Title: TCA cycle intermediates in mouse gastrocnemius across muscle insulin/IGF-1 receptor knockouts and high-fat diet, with and without colchicine

Gastrocnemius muscle was taken from mice lacking the insulin receptor in muscle, mice lacking both the insulin and IGF-1 receptors in muscle, floxed littermate controls, and control mice fed a high-fat diet for 8 weeks. Within each model, animals received saline or colchicine, and TCA cycle intermediates were measured by GC-MS. Colchicine depolymerises microtubules and so blocks the fusion of autophagosomes with lysosomes, which is used here as a way to inhibit autophagic protein breakdown. Loss of both receptors causes marked muscle wasting, with increased protein degradation and altered mitochondrial gene regulation.

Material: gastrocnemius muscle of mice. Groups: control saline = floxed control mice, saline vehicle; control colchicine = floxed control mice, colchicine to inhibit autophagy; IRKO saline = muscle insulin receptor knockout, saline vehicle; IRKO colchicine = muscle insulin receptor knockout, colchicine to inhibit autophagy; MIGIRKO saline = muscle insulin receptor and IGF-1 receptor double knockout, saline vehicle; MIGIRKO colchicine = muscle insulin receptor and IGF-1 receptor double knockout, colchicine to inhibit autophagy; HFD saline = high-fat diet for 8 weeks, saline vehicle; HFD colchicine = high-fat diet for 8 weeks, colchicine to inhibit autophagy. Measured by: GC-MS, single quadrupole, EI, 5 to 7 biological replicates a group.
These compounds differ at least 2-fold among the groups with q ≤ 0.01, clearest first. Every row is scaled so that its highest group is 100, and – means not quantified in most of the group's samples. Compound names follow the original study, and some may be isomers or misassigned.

metabolite	control saline	control colchicine	IRKO saline	IRKO colchicine	MIGIRKO saline	MIGIRKO colchicine	HFD saline	HFD colchicine
Glutamic acid	31	30	35	39	100	90	11	24
Isocitric acid	33	45	46	100	30	3	2	2
Malic acid	35	46	54	56	100	90	35	40
Fumaric acid	38	51	57	58	100	98	37	48
2-Oxoglutaric acid	100	50	67	50	58	42	50	42
Citric acid	45	56	50	56	89	100	49	52
Succinic acid	59	55	55	36	56	46	100	79
cis-Aconitic acid	100	17	25	17	32	17	33	17

Glutamate, malate, fumarate and citrate are all highest in double receptor knockout muscle, and this holds with or without colchicine. Succinate is instead highest in high-fat diet muscle given saline. Isocitrate and cis-aconitate vary erratically between groups, which may reflect low signal for these intermediates, and colchicine also has broad effects on microtubules beyond autophagy.